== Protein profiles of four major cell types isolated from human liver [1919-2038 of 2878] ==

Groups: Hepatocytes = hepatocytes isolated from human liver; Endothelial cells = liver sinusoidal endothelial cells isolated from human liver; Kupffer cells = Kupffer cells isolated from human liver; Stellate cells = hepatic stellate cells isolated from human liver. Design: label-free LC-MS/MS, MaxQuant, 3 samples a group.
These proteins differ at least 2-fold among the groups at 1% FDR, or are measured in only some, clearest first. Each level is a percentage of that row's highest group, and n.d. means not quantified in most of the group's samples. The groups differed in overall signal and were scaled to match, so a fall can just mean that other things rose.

TRAM1 (Translocating chain-associated membrane protein 1) [Q15629]: Hepatocytes = 100, Endothelial cells = 27, Kupffer cells = 23, Stellate cells = 70; NFYC (Nuclear transcription factor Y subunit gamma) [Q13952]: Hepatocytes = 10, Endothelial cells = 23, Kupffer cells = 100, Stellate cells = 25; HECTD1 (E3 ubiquitin-protein ligase HECTD1) [Q9ULT8]: Hepatocytes = 32, Endothelial cells = 100, Kupffer cells = 17, Stellate cells = 98; SH3TC1 (SH3 domain and tetratricopeptide repeat-containing protein 1) [Q8TE82]: Hepatocytes = 14, Endothelial cells = 97, Kupffer cells = 100, Stellate cells = n.d.; PUM1 (Pumilio homolog 1) [Q14671]: Hepatocytes = 13, Endothelial cells = 100, Kupffer cells = 25, Stellate cells = 90; MESD (LRP chaperone MESD) [Q14696]: Hepatocytes = 100, Endothelial cells = 18, Kupffer cells = 70, Stellate cells = 36; MCM4 (DNA replication licensing factor MCM4) [P33991]: Hepatocytes = n.d., Endothelial cells = 100, Kupffer cells = 19, Stellate cells = 6; TM6SF1 (Transmembrane 6 superfamily member 1) [Q9BZW5]: Hepatocytes = n.d., Endothelial cells = 23, Kupffer cells = 100, Stellate cells = 12; UQCR10 (Cytochrome b-c1 complex subunit 9) [Q9UDW1]: Hepatocytes = 100, Endothelial cells = 24, Kupffer cells = 49, Stellate cells = 18; ACTB (Actin beta) [C9JZR7]: Hepatocytes = n.d., Endothelial cells = 7, Kupffer cells = 100, Stellate cells = 27; ITGA3 (Integrin alpha-3) [P26006]: Hepatocytes = n.d., Endothelial cells = 30, Kupffer cells = n.d., Stellate cells = 100; NFIX (Nuclear factor 1 X-type) [Q14938]: Hepatocytes = 17, Endothelial cells = 10, Kupffer cells = n.d., Stellate cells = 100; GNPDA1 (Glucosamine-6-phosphate deaminase 1) [P46926]: Hepatocytes = n.d., Endothelial cells = 27, Kupffer cells = 100, Stellate cells = 18; TICAM2/TMED7 (TIR domain-containing adapter molecule 2) [Q86XR7]: Hepatocytes = 100, Endothelial cells = 21, Kupffer cells = 32, Stellate cells = 52; H3-3A (Histone H3.3) [P84243]: Hepatocytes = 61, Endothelial cells = 31, Kupffer cells = 100, Stellate cells = 23; ABCF3 (ATP-binding cassette sub-family F member 3) [Q9NUQ8]: Hepatocytes = 58, Endothelial cells = 100, Kupffer cells = 15, Stellate cells = 55; YWHAZ (14-3-3 protein zeta/delta) [P63104]: Hepatocytes = 24, Endothelial cells = 93, Kupffer cells = 91, Stellate cells = 100; NECAP2 (Adaptin ear-binding coat-associated protein 2) [Q9NVZ3]: Hepatocytes = 14, Endothelial cells = 100, Kupffer cells = 79, Stellate cells = 69; AXL (Tyrosine-protein kinase receptor UFO) [P30530]: Hepatocytes = n.d., Endothelial cells = 10, Kupffer cells = 73, Stellate cells = 100; GEMIN4 (Gem-associated protein 4) [P57678]: Hepatocytes = 12, Endothelial cells = 100, Kupffer cells = 11, Stellate cells = 38; ACAD8 (Isobutyryl-CoA dehydrogenase, mitochondrial) [Q9UKU7]: Hepatocytes = 100, Endothelial cells = 13, Kupffer cells = 41, Stellate cells = 12; RIC8A (Chaperone Ric-8A) [Q9NPQ8]: Hepatocytes = 10, Endothelial cells = 95, Kupffer cells = 36, Stellate cells = 100; STARD3 (StAR-related lipid transfer protein 3) [Q14849]: Hepatocytes = 12, Endothelial cells = n.d., Kupffer cells = 100, Stellate cells = 24; TWF2 (Twinfilin-2) [Q6IBS0]: Hepatocytes = 14, Endothelial cells = 100, Kupffer cells = 99, Stellate cells = 40; MPDU1 (Mannose-P-dolichol utilization defect 1 protein) [O75352]: Hepatocytes = 100, Endothelial cells = 21, Kupffer cells = 50, Stellate cells = 23; WASHC5 (WASH complex subunit 5) [Q12768]: Hepatocytes = 17, Endothelial cells = 56, Kupffer cells = 100, Stellate cells = 69; SSRP1 (FACT complex subunit SSRP1) [Q08945]: Hepatocytes = 13, Endothelial cells = 100, Kupffer cells = 99, Stellate cells = 48; RIGI (Antiviral innate immune response receptor RIG-I) [O95786]: Hepatocytes = 12, Endothelial cells = 22, Kupffer cells = 100, Stellate cells = n.d..
DIPK1A (Divergent protein kinase domain 1A) [Q5T7M9]: Hepatocytes = 12, Endothelial cells = n.d., Kupffer cells = n.d., Stellate cells = 100; RHEB (GTP-binding protein Rheb) [Q15382]: Hepatocytes = 10, Endothelial cells = 100, Kupffer cells = 49, Stellate cells = 93; TOR1AIP1 (Torsin-1A-interacting protein 1) [Q5JTV8]: Hepatocytes = 43, Endothelial cells = 22, Kupffer cells = 100, Stellate cells = 70; UBTF (Nucleolar transcription factor 1) [P17480]: Hepatocytes = 30, Endothelial cells = 21, Kupffer cells = 100, Stellate cells = 15; CPD (Carboxypeptidase D) [O75976]: Hepatocytes = 67, Endothelial cells = 54, Kupffer cells = 13, Stellate cells = 100; RPS10 (Small ribosomal subunit protein eS10) [P46783]: Hepatocytes = 100, Endothelial cells = 90, Kupffer cells = 21, Stellate cells = 73; A0A087WT57 (Uncharacterized protein): Hepatocytes = 100, Endothelial cells = n.d., Kupffer cells = 11, Stellate cells = n.d.; TM4SF4 (Transmembrane 4 L6 family member 4) [P48230]: Hepatocytes = 100, Endothelial cells = n.d., Kupffer cells = 28, Stellate cells = 11; NME3 (Nucleoside diphosphate kinase 3) [Q13232]: Hepatocytes = 93, Endothelial cells = 12, Kupffer cells = 100, Stellate cells = 20; ABCC1 (Multidrug resistance-associated protein 1) [P33527]: Hepatocytes = 11, Endothelial cells = 13, Kupffer cells = 26, Stellate cells = 100; GPR89A/GPR89B (Golgi pH regulator A) [B7ZAQ6]: Hepatocytes = 100, Endothelial cells = 15, Kupffer cells = 13, Stellate cells = 23; VKORC1L1 (Vitamin K epoxide reductase complex subunit 1-like protein 1) [Q8N0U8]: Hepatocytes = 100, Endothelial cells = 31, Kupffer cells = 13, Stellate cells = 58; USP15 (Ubiquitin carboxyl-terminal hydrolase 15) [Q9Y4E8]: Hepatocytes = 17, Endothelial cells = 60, Kupffer cells = 100, Stellate cells = 58; AHSG (Alpha-2-HS-glycoprotein) [P02765]: Hepatocytes = 100, Endothelial cells = n.d., Kupffer cells = 14, Stellate cells = n.d.; CNIH1 (Protein cornichon homolog 1) [O95406]: Hepatocytes = 100, Endothelial cells = 14, Kupffer cells = n.d., Stellate cells = 6; IPO5 (Importin-5) [O00410]: Hepatocytes = 23, Endothelial cells = 63, Kupffer cells = 22, Stellate cells = 100; OCIAD1 (OCIA domain-containing protein 1) [Q9NX40]: Hepatocytes = 100, Endothelial cells = 12, Kupffer cells = 26, Stellate cells = 27; RTN4 (Reticulon-4) [Q9NQC3]: Hepatocytes = 100, Endothelial cells = 41, Kupffer cells = 20, Stellate cells = 75; ANTXR2 (Anthrax toxin receptor 2) [P58335]: Hepatocytes = 12, Endothelial cells = 13, Kupffer cells = 18, Stellate cells = 100; ORMDL3 (ORM1-like protein 3) [Q8N138]: Hepatocytes = 100, Endothelial cells = 20, Kupffer cells = 15, Stellate cells = 72; MSRB3 (Methionine-R-sulfoxide reductase B3) [Q8IXL7]: Hepatocytes = n.d., Endothelial cells = 19, Kupffer cells = 11, Stellate cells = 100; DCTN1 (Dynactin subunit 1) [Q14203]: Hepatocytes = 22, Endothelial cells = 91, Kupffer cells = 45, Stellate cells = 100; SMARCA1 (SWI/SNF-related matrix-associated actin-dependent regulator of chromatin subfamily A member 1) [P28370]: Hepatocytes = 18, Endothelial cells = 46, Kupffer cells = 12, Stellate cells = 100; CAPNS1 (Calpain small subunit 1) [P04632]: Hepatocytes = 23, Endothelial cells = 92, Kupffer cells = 28, Stellate cells = 100; SLC16A3 (Monocarboxylate transporter 4) [O15427]: Hepatocytes = n.d., Endothelial cells = 33, Kupffer cells = 15, Stellate cells = 100; AGK (Acylglycerol kinase, mitochondrial) [Q53H12]: Hepatocytes = 29, Endothelial cells = 18, Kupffer cells = 100, Stellate cells = 22; ALDH18A1 (Delta-1-pyrroline-5-carboxylate synthase) [P54886]: Hepatocytes = 37, Endothelial cells = 43, Kupffer cells = 19, Stellate cells = 100; RIMOC1 (RAB7A-interacting MON1-CCZ1 complex subunit 1) [A6NDU8]: Hepatocytes = n.d., Endothelial cells = 87, Kupffer cells = 15, Stellate cells = 100.
SELENON (Selenoprotein N) [Q9NZV5]: Hepatocytes = n.d., Endothelial cells = 100, Kupffer cells = 14, Stellate cells = 36; PI4K2A (Phosphatidylinositol 4-kinase type 2-alpha) [Q9BTU6]: Hepatocytes = 23, Endothelial cells = 19, Kupffer cells = 100, Stellate cells = 87; PDXP (Chronophin) [Q96GD0]: Hepatocytes = 100, Endothelial cells = 13, Kupffer cells = 22, Stellate cells = 18; EIF5B (Eukaryotic translation initiation factor 5B) [O60841]: Hepatocytes = 25, Endothelial cells = 100, Kupffer cells = 19, Stellate cells = 58; SCAMP1 (Secretory carrier-associated membrane protein 1) [O15126]: Hepatocytes = 16, Endothelial cells = 47, Kupffer cells = 100, Stellate cells = 94; SIPA1L1 (Signal-induced proliferation-associated 1-like protein 1) [O43166]: Hepatocytes = 48, Endothelial cells = 51, Kupffer cells = 11, Stellate cells = 100; VEZF1 (Vascular endothelial zinc finger 1) [Q14119]: Hepatocytes = 20, Endothelial cells = 53, Kupffer cells = 100, Stellate cells = 11; DDRGK1 (DDRGK domain-containing protein 1) [Q96HY6]: Hepatocytes = 100, Endothelial cells = 24, Kupffer cells = 23, Stellate cells = 39; METTL3 (N(6)-adenosine-methyltransferase catalytic subunit METTL3) [Q86U44]: Hepatocytes = 29, Endothelial cells = 100, Kupffer cells = 62, Stellate cells = 12; ARHGAP1 (Rho GTPase-activating protein 1) [Q07960]: Hepatocytes = 16, Endothelial cells = 45, Kupffer cells = 66, Stellate cells = 100; TGFB1I1 (Transforming growth factor beta-1-induced transcript 1 protein) [O43294]: Hepatocytes = n.d., Endothelial cells = 18, Kupffer cells = n.d., Stellate cells = 100; QKI (KH domain-containing RNA-binding protein QKI) [Q96PU8]: Hepatocytes = 22, Endothelial cells = 84, Kupffer cells = 100, Stellate cells = 41; ULK1 (Serine/threonine-protein kinase ULK1) [O75385]: Hepatocytes = n.d., Endothelial cells = 11, Kupffer cells = n.d., Stellate cells = 100; CYB5R3 (NADH-cytochrome b5 reductase 3) [P00387]: Hepatocytes = 100, Endothelial cells = 31, Kupffer cells = 22, Stellate cells = 76; PIGS (GPI-anchor transamidase component PIGS) [Q96S52]: Hepatocytes = 16, Endothelial cells = 64, Kupffer cells = 61, Stellate cells = 100; CBX3 (Chromobox protein homolog 3) [Q13185]: Hepatocytes = 19, Endothelial cells = 61, Kupffer cells = 100, Stellate cells = 19; UPP1 (Uridine phosphorylase 1) [Q16831]: Hepatocytes = n.d., Endothelial cells = 100, Kupffer cells = 67, Stellate cells = 17; ANP32A (Acidic leucine-rich nuclear phosphoprotein 32 family member A) [P39687]: Hepatocytes = 17, Endothelial cells = 37, Kupffer cells = 100, Stellate cells = 20; RAB23 (Ras-related protein Rab-23) [Q9ULC3]: Hepatocytes = n.d., Endothelial cells = 13, Kupffer cells = n.d., Stellate cells = 100; HMGB1 (High mobility group protein B1) [P09429]: Hepatocytes = 36, Endothelial cells = 54, Kupffer cells = 100, Stellate cells = 17; S100A13 (Protein S100-A13) [Q99584]: Hepatocytes = n.d., Endothelial cells = 66, Kupffer cells = 16, Stellate cells = 100; ILK (Scaffold protein ILK) [Q13418]: Hepatocytes = 21, Endothelial cells = 76, Kupffer cells = 52, Stellate cells = 100; PRKD1 (Serine/threonine-protein kinase D1) [Q15139]: Hepatocytes = n.d., Endothelial cells = 11, Kupffer cells = n.d., Stellate cells = 100; PEX19/DCAF8 (Peroxisomal biogenesis factor 19) [P40855]: Hepatocytes = 100, Endothelial cells = 23, Kupffer cells = 16, Stellate cells = 20; MTA2 (Metastasis-associated protein MTA2) [O94776]: Hepatocytes = 22, Endothelial cells = 44, Kupffer cells = 100, Stellate cells = 23; TMEM106B (Transmembrane protein 106B) [Q9NUM4]: Hepatocytes = 15, Endothelial cells = 29, Kupffer cells = 13, Stellate cells = 100; FUNDC2 (FUN14 domain-containing protein 2) [Q9BWH2]: Hepatocytes = 98, Endothelial cells = 13, Kupffer cells = 100, Stellate cells = 21; RAD50 (DNA repair protein RAD50) [Q92878]: Hepatocytes = 21, Endothelial cells = 33, Kupffer cells = 100, Stellate cells = 37.
WASHC2A (WASH complex subunit 2A) [Q641Q2]: Hepatocytes = 18, Endothelial cells = 75, Kupffer cells = 92, Stellate cells = 100; GNAI2 (Guanine nucleotide-binding protein G(i) subunit alpha-2) [P04899]: Hepatocytes = 23, Endothelial cells = 37, Kupffer cells = 100, Stellate cells = 48; GIT2 (ARF GTPase-activating protein GIT2) [Q14161]: Hepatocytes = 15, Endothelial cells = 41, Kupffer cells = 100, Stellate cells = 66; ARFIP1 (Arfaptin-1) [P53367]: Hepatocytes = 14, Endothelial cells = 63, Kupffer cells = 57, Stellate cells = 100; SH3BGRL3 (SH3 domain-binding glutamic acid-rich-like protein 3) [Q9H299]: Hepatocytes = n.d., Endothelial cells = 20, Kupffer cells = 100, Stellate cells = 26; XPO1 (Exportin-1) [O14980]: Hepatocytes = 18, Endothelial cells = 100, Kupffer cells = 45, Stellate cells = 75; FAM98A (Protein FAM98A) [Q8NCA5]: Hepatocytes = 49, Endothelial cells = 60, Kupffer cells = 17, Stellate cells = 100; RPN1 (Dolichyl-diphosphooligosaccharide--protein glycosyltransferase subunit 1) [P04843]: Hepatocytes = 100, Endothelial cells = 23, Kupffer cells = 65, Stellate cells = 40; GMPPB (Mannose-1-phosphate guanylyltransferase catalytic subunit beta) [Q9Y5P6]: Hepatocytes = 100, Endothelial cells = 100, Kupffer cells = 13, Stellate cells = 62; ANKRD13A (Ankyrin repeat domain-containing protein 13A) [Q8IZ07]: Hepatocytes = n.d., Endothelial cells = 10, Kupffer cells = 100, Stellate cells = 62; RANGAP1 (Ran GTPase-activating protein 1) [P46060]: Hepatocytes = 18, Endothelial cells = 100, Kupffer cells = 28, Stellate cells = 47; DIAPH1 (Protein diaphanous homolog 1) [O60610]: Hepatocytes = 100, Endothelial cells = 50, Kupffer cells = 87, Stellate cells = 23; RPS6KA3 (Ribosomal protein S6 kinase alpha-3) [P51812]: Hepatocytes = 15, Endothelial cells = 35, Kupffer cells = 100, Stellate cells = 26; TUBGCP2 (Gamma-tubulin complex component 2) [Q9BSJ2]: Hepatocytes = 18, Endothelial cells = 100, Kupffer cells = 92, Stellate cells = 42; SPCS2 (Signal peptidase complex subunit 2) [Q15005]: Hepatocytes = 100, Endothelial cells = 22, Kupffer cells = 41, Stellate cells = 48; ICMT (Protein-S-isoprenylcysteine O-methyltransferase) [O60725]: Hepatocytes = 20, Endothelial cells = 51, Kupffer cells = 11, Stellate cells = 100; UST (Uronyl 2-sulfotransferase) [Q9Y2C2]: Hepatocytes = n.d., Endothelial cells = 13, Kupffer cells = n.d., Stellate cells = 100; AIFM2 (Ferroptosis suppressor protein 1) [Q9BRQ8]: Hepatocytes = 100, Endothelial cells = 14, Kupffer cells = n.d., Stellate cells = 53; TBCD (Tubulin-specific chaperone D) [Q9BTW9]: Hepatocytes = 21, Endothelial cells = 100, Kupffer cells = 26, Stellate cells = 82; NCOA5 (Nuclear receptor coactivator 5) [Q9HCD5]: Hepatocytes = 16, Endothelial cells = 80, Kupffer cells = 100, Stellate cells = 42; APOH (Beta-2-glycoprotein 1) [P02749]: Hepatocytes = 100, Endothelial cells = n.d., Kupffer cells = 16, Stellate cells = n.d.; TFB2M (Dimethyladenosine transferase 2, mitochondrial) [Q9H5Q4]: Hepatocytes = 100, Endothelial cells = 13, Kupffer cells = 13, Stellate cells = 20; CTSB (Cathepsin B) [P07858]: Hepatocytes = 61, Endothelial cells = 15, Kupffer cells = 100, Stellate cells = 38; FARSA (Phenylalanine--tRNA ligase alpha subunit) [Q9Y285]: Hepatocytes = 66, Endothelial cells = 98, Kupffer cells = 20, Stellate cells = 100; ARHGEF7 (Rho guanine nucleotide exchange factor 7) [Q14155]: Hepatocytes = 17, Endothelial cells = 74, Kupffer cells = 100, Stellate cells = 56; MAPRE3 (Microtubule-associated protein RP/EB family member 3) [Q9UPY8]: Hepatocytes = 12, Endothelial cells = 14, Kupffer cells = n.d., Stellate cells = 100; ANXA6 (Annexin A6) [P08133]: Hepatocytes = 100, Endothelial cells = 25, Kupffer cells = 70, Stellate cells = 86; BLTP2 (Bridge-like lipid transfer protein family member 2) [Q14667]: Hepatocytes = 13, Endothelial cells = 23, Kupffer cells = 100, Stellate cells = 26.
ATAD1 (Outer mitochondrial transmembrane helix translocase) [Q8NBU5]: Hepatocytes = 100, Endothelial cells = 18, Kupffer cells = 26, Stellate cells = 72; THYN1 (Thymocyte nuclear protein 1) [Q9P016]: Hepatocytes = 11, Endothelial cells = 55, Kupffer cells = 100, Stellate cells = 16; AKAP10 (A-kinase anchor protein 10, mitochondrial) [O43572]: Hepatocytes = 70, Endothelial cells = 18, Kupffer cells = 100, Stellate cells = 13; DNM2 (Dynamin-2) [P50570]: Hepatocytes = 23, Endothelial cells = 69, Kupffer cells = 100, Stellate cells = 45; BORCS5 (BLOC-1-related complex subunit 5) [Q969J3]: Hepatocytes = 28, Endothelial cells = 15, Kupffer cells = 100, Stellate cells = 41; SMARCE1 (SWI/SNF-related matrix-associated actin-dependent regulator of chromatin subfamily E member 1) [Q969G3]: Hepatocytes = 17, Endothelial cells = 53, Kupffer cells = 100, Stellate cells = 33; TTPA (Alpha-tocopherol transfer protein) [P49638]: Hepatocytes = 100, Endothelial cells = n.d., Kupffer cells = 9, Stellate cells = n.d.; TMEM126A (Transmembrane protein 126A) [Q9H061]: Hepatocytes = 100, Endothelial cells = 17, Kupffer cells = 22, Stellate cells = 21.